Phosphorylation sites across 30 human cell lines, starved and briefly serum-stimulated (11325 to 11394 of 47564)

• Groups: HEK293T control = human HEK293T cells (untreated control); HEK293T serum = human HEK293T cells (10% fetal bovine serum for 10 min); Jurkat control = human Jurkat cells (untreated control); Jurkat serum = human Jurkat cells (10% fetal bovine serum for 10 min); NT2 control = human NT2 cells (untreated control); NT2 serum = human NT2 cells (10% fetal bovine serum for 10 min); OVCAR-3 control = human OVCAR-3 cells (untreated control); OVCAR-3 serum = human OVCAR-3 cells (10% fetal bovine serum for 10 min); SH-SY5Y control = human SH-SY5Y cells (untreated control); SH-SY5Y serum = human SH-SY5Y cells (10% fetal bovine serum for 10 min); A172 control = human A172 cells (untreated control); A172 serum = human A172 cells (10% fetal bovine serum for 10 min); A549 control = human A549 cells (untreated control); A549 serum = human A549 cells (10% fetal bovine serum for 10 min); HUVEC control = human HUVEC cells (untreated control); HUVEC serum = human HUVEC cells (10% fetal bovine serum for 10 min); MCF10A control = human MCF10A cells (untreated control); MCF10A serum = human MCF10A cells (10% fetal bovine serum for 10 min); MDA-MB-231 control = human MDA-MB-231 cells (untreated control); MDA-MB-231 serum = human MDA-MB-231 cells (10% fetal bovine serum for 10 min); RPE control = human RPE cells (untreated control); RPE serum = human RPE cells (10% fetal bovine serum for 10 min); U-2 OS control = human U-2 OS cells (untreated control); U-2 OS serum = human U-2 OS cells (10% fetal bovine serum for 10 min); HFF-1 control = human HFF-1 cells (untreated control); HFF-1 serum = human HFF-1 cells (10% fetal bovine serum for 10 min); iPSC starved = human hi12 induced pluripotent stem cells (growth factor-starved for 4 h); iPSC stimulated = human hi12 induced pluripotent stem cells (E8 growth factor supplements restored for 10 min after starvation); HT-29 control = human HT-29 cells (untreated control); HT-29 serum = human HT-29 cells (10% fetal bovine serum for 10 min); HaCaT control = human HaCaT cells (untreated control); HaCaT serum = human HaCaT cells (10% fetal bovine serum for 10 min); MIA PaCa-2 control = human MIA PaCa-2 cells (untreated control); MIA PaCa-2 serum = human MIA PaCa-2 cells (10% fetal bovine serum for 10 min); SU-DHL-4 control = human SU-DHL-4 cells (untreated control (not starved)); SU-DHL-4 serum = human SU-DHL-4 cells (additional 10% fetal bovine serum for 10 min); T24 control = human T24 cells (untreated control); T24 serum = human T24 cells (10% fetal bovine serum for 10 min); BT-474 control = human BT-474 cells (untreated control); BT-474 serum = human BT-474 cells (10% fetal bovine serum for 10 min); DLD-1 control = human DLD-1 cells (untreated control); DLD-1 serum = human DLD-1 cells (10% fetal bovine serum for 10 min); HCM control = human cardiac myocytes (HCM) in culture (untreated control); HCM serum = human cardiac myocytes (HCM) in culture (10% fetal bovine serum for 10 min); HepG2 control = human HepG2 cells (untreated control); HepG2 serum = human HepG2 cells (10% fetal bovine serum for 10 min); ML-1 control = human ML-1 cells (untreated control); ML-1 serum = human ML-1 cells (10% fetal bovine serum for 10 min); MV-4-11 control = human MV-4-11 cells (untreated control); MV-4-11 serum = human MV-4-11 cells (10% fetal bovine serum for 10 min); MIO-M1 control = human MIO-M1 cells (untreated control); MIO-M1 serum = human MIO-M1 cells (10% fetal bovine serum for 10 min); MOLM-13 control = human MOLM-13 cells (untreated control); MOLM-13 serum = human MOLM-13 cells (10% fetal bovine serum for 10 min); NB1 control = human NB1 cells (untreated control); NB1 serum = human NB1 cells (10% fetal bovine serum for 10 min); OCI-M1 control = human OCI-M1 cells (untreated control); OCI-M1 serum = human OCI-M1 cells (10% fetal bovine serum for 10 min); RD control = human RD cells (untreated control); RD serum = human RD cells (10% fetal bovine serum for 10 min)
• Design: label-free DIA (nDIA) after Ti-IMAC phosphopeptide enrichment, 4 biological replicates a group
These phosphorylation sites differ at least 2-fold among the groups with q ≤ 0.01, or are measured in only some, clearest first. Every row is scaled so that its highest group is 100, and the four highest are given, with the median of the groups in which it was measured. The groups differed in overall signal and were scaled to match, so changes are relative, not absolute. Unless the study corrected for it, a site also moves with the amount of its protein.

{"Gene name": "AKT3", "Site": "T447", "Accession": "Q9Y243", "Name": "RAC-gamma serine/threonine-protein kinase", "Levels": "RPE serum (100), HUVEC serum (88), U-2 OS serum (87), SH-SY5Y serum (82), median of 34 (22)"}
{"Gene name": "ARHGEF12", "Site": "S637", "Accession": "Q9NZN5", "Name": "Rho guanine nucleotide exchange factor 12", "Levels": "HT-29 serum (100), HT-29 control (99), HCM serum (73), HaCaT control (68), median of 60 (34)"}
{"Gene name": "MSN", "Site": "S214", "Accession": "P26038", "Name": "Moesin", "Levels": "MCF10A serum (100), MOLM-13 serum (92), MOLM-13 control (84), MV-4-11 serum (81), median of 34 (12)"}
{"Gene name": "UBAP2L", "Site": "S852", "Accession": "Q14157", "Name": "Ubiquitin-associated protein 2-like", "Levels": "NB1 serum (100), NB1 control (100), DLD-1 serum (90), DLD-1 control (74), median of 52 (26)"}
{"Gene name": "UFD1", "Site": "S299", "Accession": "Q92890", "Name": "Ubiquitin recognition factor in ER-associated degradation protein 1", "Levels": "MIO-M1 serum (100), ML-1 serum (96), ML-1 control (93), HFF-1 control (70), median of 60 (18)"}
{"Gene name": "PPP1R37", "Site": "S591", "Accession": "O75864", "Name": "Protein phosphatase 1 regulatory subunit 37", "Levels": "BT-474 control (100), HaCaT control (70), HT-29 control (69), BT-474 serum (61), median of 48 (8)"}
{"Gene name": "TLN1", "Site": "T941", "Accession": "Q9Y490", "Name": "Talin-1", "Levels": "HUVEC control (100), HUVEC serum (83), HFF-1 serum (68), HFF-1 control (54), median of 12 (7)"}
{"Gene name": "WDR62", "Site": "S1123", "Accession": "O43379", "Name": "WD repeat-containing protein 62", "Levels": "MDA-MB-231 control (100), Jurkat control (57), MDA-MB-231 serum (56), Jurkat serum (52), median of 40 (22)"}
{"Gene name": "SPAG7", "Site": "S219", "Accession": "O75391", "Name": "Sperm-associated antigen 7", "Levels": "OCI-M1 serum (100), iPSC starved (85), OCI-M1 control (65), T24 serum (59), median of 58 (14)"}
{"Gene name": "SYMPK", "Site": "T1257 and/or S1259", "Accession": "Q92797", "Name": "Symplekin", "Levels": "Jurkat serum (100), Jurkat control (96), U-2 OS serum (92), OVCAR-3 serum (73), median of 60 (33)"}
{"Gene name": "CAMSAP2", "Site": "S599", "Accession": "Q08AD1", "Name": "Calmodulin-regulated spectrin-associated protein 2", "Levels": "A172 control (100), NB1 control (88), NB1 serum (83), A172 serum (82), median of 54 (28)"}
{"Gene name": "MAML1", "Site": "S303", "Accession": "Q92585", "Name": "Mastermind-like protein 1", "Levels": "HaCaT control (100), MV-4-11 serum (96), MV-4-11 control (93), MIA PaCa-2 control (72), median of 56 (36)"}
{"Gene name": "UVRAG", "Site": "S550", "Accession": "Q9P2Y5", "Name": "UV radiation resistance-associated gene protein", "Levels": "HUVEC control (100), HUVEC serum (99), OCI-M1 serum (76), A172 control (76), median of 60 (22)"}
{"Gene name": "NCOA4", "Site": "S186", "Accession": "Q13772", "Name": "Nuclear receptor coactivator 4", "Levels": "HCM control (100), HCM serum (64), DLD-1 control (37), HepG2 serum (36), median of 28 (10)"}
{"Gene name": "CTTNBP2NL", "Site": "S568", "Accession": "Q9P2B4", "Name": "CTTNBP2 N-terminal-like protein", "Levels": "HFF-1 control (100), HUVEC control (95), HUVEC serum (81), HCM control (53), median of 58 (22)"}
{"Gene name": "TRIP6", "Site": "S92", "Accession": "Q15654", "Name": "Thyroid receptor-interacting protein 6", "Levels": "MCF10A serum (100), A172 control (87), RPE serum (83), MCF10A control (78), median of 50 (12)"}
{"Gene name": "KIF14", "Site": "T66", "Accession": "Q15058", "Name": "Kinesin-like protein KIF14", "Levels": "NB1 control (100), NB1 serum (86), T24 control (26), MDA-MB-231 serum (18), median of 30 (8)"}
{"Gene name": "RUSC2", "Site": "S574", "Accession": "Q8N2Y8", "Name": "AP-4 complex accessory subunit RUSC2", "Levels": "NB1 serum (100), A172 serum (85), U-2 OS serum (84), A172 control (83), median of 30 (11)"}
{"Gene name": "RTKN", "Site": "S561", "Accession": "Q9BST9", "Name": "Rhotekin", "Levels": "DLD-1 serum (100), DLD-1 control (78), OVCAR-3 serum (73), iPSC stimulated (66), median of 28 (8)"}
{"Gene name": "PRR12", "Site": "S1925", "Accession": "Q9ULL5", "Name": "Proline-rich protein 12", "Levels": "iPSC stimulated (100), MOLM-13 serum (64), iPSC starved (64), MOLM-13 control (62), median of 60 (24)"}
{"Gene name": "NAV2", "Site": "S2440", "Accession": "Q8IVL1", "Name": "Neuron navigator 2", "Levels": "RD serum (100), RD control (82), NT2 serum (78), iPSC stimulated (39), median of 20 (11)"}
{"Gene name": "ZFHX3", "Site": "S3409", "Accession": "Q15911", "Name": "Zinc finger homeobox protein 3", "Levels": "HepG2 serum (100), BT-474 control (96), BT-474 serum (95), HepG2 control (91), median of 44 (16)"}
{"Gene name": "STK17B", "Site": "S10", "Accession": "O94768", "Name": "Serine/threonine-protein kinase 17B", "Levels": "DLD-1 serum (100), OVCAR-3 serum (58), MCF10A serum (57), MOLM-13 control (31), median of 28 (14)"}
{"Gene name": "TUBA1B", "Site": "T334", "Accession": "P68363", "Name": "Tubulin alpha-1B chain", "Levels": "SU-DHL-4 control (100), SU-DHL-4 serum (79), OCI-M1 serum (74), OCI-M1 control (68), median of 60 (16)"}
{"Gene name": "PEPD", "Site": "T487", "Accession": "P12955", "Name": "Xaa-Pro dipeptidase", "Levels": "HCM serum (100), HFF-1 serum (74), HepG2 serum (29), HT-29 serum (14), median of 30 (5)"}
{"Gene name": "MAP1B", "Site": "S1520", "Accession": "P46821", "Name": "Microtubule-associated protein 1B", "Levels": "MIO-M1 serum (100), HCM serum (87), NB1 serum (61), NB1 control (39), median of 32 (6)"}
{"Gene name": "TERF2IP", "Site": "S36", "Accession": "Q9NYB0", "Name": "Telomeric repeat-binding factor 2-interacting protein 1", "Levels": "HEK293T serum (100), HEK293T control (96), Jurkat serum (74), Jurkat control (73), median of 58 (39)"}
{"Gene name": "ZNF106", "Site": "T1021", "Accession": "Q9H2Y7", "Name": "Zinc finger protein 106", "Levels": "iPSC starved (100), iPSC stimulated (92), MV-4-11 control (70), MV-4-11 serum (66), median of 26 (9)"}
{"Gene name": "EXPH5", "Site": "S1124", "Accession": "Q8NEV8", "Name": "Exophilin-5", "Levels": "HaCaT serum (100), HT-29 serum (70), HT-29 control (63), HaCaT control (39), median of 16 (23)"}
{"Gene name": "SPEN", "Site": "T2393", "Accession": "Q96T58", "Name": "Msx2-interacting protein", "Levels": "SU-DHL-4 control (100), HEK293T control (72), SU-DHL-4 serum (60), HEK293T serum (49), median of 60 (11)"}
{"Gene name": "HEG1", "Site": "S1332", "Accession": "Q9ULI3", "Name": "Protein HEG homolog 1", "Levels": "RPE control (100), HUVEC control (81), HUVEC serum (69), HFF-1 control (61), median of 28 (18)"}
{"Gene name": "KIAA0753", "Site": "T193", "Accession": "Q2KHM9", "Name": "Protein moonraker", "Levels": "OCI-M1 control (100), SH-SY5Y serum (71), A172 control (65), MV-4-11 serum (63), median of 30 (26)"}
{"Gene name": "HIPK2", "Site": "S827", "Accession": "Q9H2X6", "Name": "Homeodomain-interacting protein kinase 2", "Levels": "BT-474 control (100), OCI-M1 control (92), HepG2 control (92), HepG2 serum (86), median of 52 (14)"}
{"Gene name": "ARMCX2", "Site": "T73", "Accession": "Q7L311", "Name": "Armadillo repeat-containing X-linked protein 2", "Levels": "ML-1 serum (100), ML-1 control (65), iPSC stimulated (55), HCM serum (53), median of 30 (10)"}
{"Gene name": "AFDN", "Site": "S1799", "Accession": "P55196", "Name": "Afadin", "Levels": "MCF10A serum (100), HEK293T control (96), HEK293T serum (93), HepG2 serum (85), median of 54 (20)"}
{"Gene name": "FRY", "Site": "S2808", "Accession": "Q5TBA9", "Name": "Protein furry homolog", "Levels": "MV-4-11 serum (100), MOLM-13 control (99), MV-4-11 control (91), HFF-1 control (89), median of 24 (18)"}
{"Gene name": "RSBN1L", "Site": "Y80", "Accession": "Q6PCB5", "Name": "Lysine-specific demethylase RSBN1L", "Levels": "OCI-M1 control (100), OCI-M1 serum (99), SU-DHL-4 serum (81), SU-DHL-4 control (70), median of 44 (18)"}
{"Gene name": "RAB2A", "Site": "S67", "Accession": "P61019", "Name": "Ras-related protein Rab-2A", "Levels": "HCM control (100), HCM serum (91), SH-SY5Y serum (70), MIO-M1 control (54), median of 60 (19)"}
{"Gene name": "TSC22D4", "Site": "S49", "Accession": "Q9Y3Q8", "Name": "TSC22 domain family protein 4", "Levels": "SU-DHL-4 control (100), SU-DHL-4 serum (79), HT-29 serum (66), MIO-M1 control (65), median of 60 (23)"}
{"Gene name": "PALLD", "Site": "S641", "Accession": "Q8WX93", "Name": "Palladin", "Levels": "U-2 OS serum (100), U-2 OS control (94), HFF-1 serum (92), MIO-M1 serum (66), median of 40 (16)"}
{"Gene name": "WDTC1", "Site": "S353", "Accession": "Q8N5D0", "Name": "WD and tetratricopeptide repeats protein 1", "Levels": "MV-4-11 serum (100), MCF10A control (96), MCF10A serum (91), MV-4-11 control (90), median of 60 (22)"}
{"Gene name": "PTBP3", "Site": "S454", "Accession": "O95758", "Name": "Polypyrimidine tract-binding protein 3", "Levels": "SU-DHL-4 control (100), SU-DHL-4 serum (82), OCI-M1 serum (44), OCI-M1 control (43), median of 16 (18)"}
{"Gene name": "SPAG9", "Site": "S185", "Accession": "O60271", "Name": "C-Jun-amino-terminal kinase-interacting protein 4", "Levels": "MDA-MB-231 serum (100), MDA-MB-231 control (82), RD serum (64), MIO-M1 serum (63), median of 42 (27)"}
{"Gene name": "RASAL2", "Site": "S739", "Accession": "Q9UJF2", "Name": "Ras GTPase-activating protein nGAP", "Levels": "HFF-1 control (100), iPSC starved (89), NT2 control (75), iPSC stimulated (69), median of 50 (21)"}
{"Gene name": "EME1", "Site": "S117", "Accession": "Q96AY2", "Name": "Structure-specific endonuclease subunit EME1", "Levels": "SH-SY5Y control (100), NT2 control (99), HEK293T control (92), SH-SY5Y serum (78), median of 54 (18)"}
{"Gene name": "ATF4", "Site": "S248", "Accession": "P18848", "Name": "Cyclic AMP-dependent transcription factor ATF-4", "Levels": "SU-DHL-4 serum (100), SU-DHL-4 control (93), DLD-1 control (75), HEK293T serum (70), median of 38 (25)"}
{"Gene name": "SPIN1", "Site": "S199", "Accession": "Q9Y657", "Name": "Spindlin-1", "Levels": "NT2 serum (100), A172 serum (66), NT2 control (65), SH-SY5Y serum (64), median of 60 (30)"}
{"Gene name": "UROD", "Site": "S61", "Accession": "P06132", "Name": "Uroporphyrinogen decarboxylase", "Levels": "OCI-M1 control (100), OCI-M1 serum (83), ML-1 control (77), RD control (42), median of 44 (13)"}
{"Gene name": "RESF1", "Site": "T469", "Accession": "Q9HCM1", "Name": "Retroelement silencing factor 1", "Levels": "OCI-M1 serum (100), NT2 control (98), MOLM-13 serum (96), MOLM-13 control (93), median of 46 (14)"}
{"Gene name": "TLK2", "Site": "S46", "Accession": "Q86UE8", "Name": "Serine/threonine-protein kinase tousled-like 2", "Levels": "NT2 control (100), iPSC starved (89), Jurkat control (79), MIA PaCa-2 control (76), median of 54 (11)"}
{"Gene name": "MBD1", "Site": "T505", "Accession": "Q9UIS9", "Name": "Methyl-CpG-binding domain protein 1", "Levels": "SU-DHL-4 control (100), SU-DHL-4 serum (95), MV-4-11 serum (79), MV-4-11 control (76), median of 58 (15)"}
{"Gene name": "TNKS1BP1", "Site": "S437", "Accession": "Q9C0C2", "Name": "182 kDa tankyrase-1-binding protein", "Levels": "HT-29 control (100), HCM control (89), BT-474 control (81), HCM serum (69), median of 22 (14)"}
{"Gene name": "CRKL", "Site": "S42", "Accession": "P46109", "Name": "Crk-like protein", "Levels": "HepG2 control (100), HepG2 serum (87), NB1 control (53), NB1 serum (51), median of 58 (23)"}
{"Gene name": "AKAP9", "Site": "S3576", "Accession": "Q99996", "Name": "A-kinase anchor protein 9", "Levels": "OCI-M1 serum (100), OCI-M1 control (95), RD control (27), RD serum (23), median of 56 (6)"}
{"Gene name": "TES", "Site": "S105", "Accession": "Q9UGI8", "Name": "Testin", "Levels": "HFF-1 control (100), HFF-1 serum (98), ML-1 serum (79), ML-1 control (71), median of 20 (22)"}
{"Gene name": "PPFIA1", "Site": "S666", "Accession": "Q13136", "Name": "Liprin-alpha-1", "Levels": "HUVEC serum (100), HUVEC control (97), iPSC starved (82), NT2 control (78), median of 50 (31)"}
{"Gene name": "HIC1", "Site": "S704", "Accession": "Q14526", "Name": "Hypermethylated in cancer 1 protein", "Levels": "HFF-1 control (100), HCM control (96), HCM serum (90), RD control (87), median of 38 (20)"}
{"Gene name": "ASCC3", "Site": "S1606", "Accession": "Q8N3C0", "Name": "Activating signal cointegrator 1 complex subunit 3", "Levels": "HCM control (100), HCM serum (95), HFF-1 serum (73), HFF-1 control (72), median of 52 (27)"}
{"Gene name": "SPECC1", "Site": "T114", "Accession": "Q5M775", "Name": "Cytospin-B", "Levels": "MIO-M1 serum (100), MIO-M1 control (66), RPE serum (51), ML-1 control (48), median of 26 (9)"}
{"Gene name": "SETD2", "Site": "S744", "Accession": "Q9BYW2", "Name": "Histone-lysine N-methyltransferase SETD2", "Levels": "SU-DHL-4 control (100), SU-DHL-4 serum (86), HepG2 serum (70), NB1 control (66), median of 60 (36)"}
{"Gene name": "SYNE2", "Site": "S2781", "Accession": "Q8WXH0", "Name": "Nesprin-2", "Levels": "SH-SY5Y control (100), SH-SY5Y serum (97), SU-DHL-4 control (87), SU-DHL-4 serum (80), median of 52 (35)"}
{"Gene name": "AKT1S1", "Site": "S212", "Accession": "Q96B36", "Name": "Proline-rich AKT1 substrate 1", "Levels": "MIA PaCa-2 serum (100), MIA PaCa-2 control (88), OVCAR-3 serum (58), OVCAR-3 control (44), median of 54 (9)"}
{"Gene name": "BCAR3", "Site": "S182", "Accession": "O75815", "Name": "Breast cancer anti-estrogen resistance protein 3", "Levels": "MIO-M1 control (100), RD control (76), RD serum (66), MDA-MB-231 control (61), median of 22 (17)"}
{"Gene name": "WASHC2A", "Site": "S356", "Accession": "Q641Q2", "Name": "WASH complex subunit 2A", "Levels": "Jurkat serum (100), MOLM-13 control (88), Jurkat control (83), MOLM-13 serum (79), median of 56 (28)"}
{"Gene name": "PRAG1", "Site": "S827", "Accession": "Q86YV5", "Name": "Inactive tyrosine-protein kinase PRAG1", "Levels": "ML-1 control (100), ML-1 serum (77), A549 control (66), HepG2 control (60), median of 32 (20)"}
{"Gene name": "DPF2", "Site": "S200", "Accession": "Q92785", "Name": "Zinc finger protein ubi-d4", "Levels": "HaCaT serum (100), iPSC stimulated (99), BT-474 serum (93), BT-474 control (87), median of 44 (20)"}
{"Gene name": "ANKRD28", "Site": "S1011", "Accession": "O15084", "Name": "Serine/threonine-protein phosphatase 6 regulatory ankyrin repeat subunit A", "Levels": "HCM control (100), HT-29 control (99), HCM serum (73), HFF-1 control (60), median of 60 (18)"}
{"Gene name": "PNPLA6", "Site": "S354", "Accession": "Q8IY17", "Name": "Patatin-like phospholipase domain-containing protein 6", "Levels": "MIA PaCa-2 serum (100), MIA PaCa-2 control (80), HUVEC control (58), HCM serum (57), median of 60 (20)"}
{"Gene name": "CHD1", "Site": "S1687", "Accession": "O14646", "Name": "Chromodomain-helicase-DNA-binding protein 1", "Levels": "HEK293T serum (100), iPSC stimulated (98), HEK293T control (96), iPSC starved (87), median of 52 (36)"}
{"Gene name": "KDM6A", "Site": "S769", "Accession": "O15550", "Name": "Lysine-specific demethylase 6A", "Levels": "BT-474 control (100), HepG2 control (61), MV-4-11 serum (58), MCF10A control (57), median of 58 (32)"}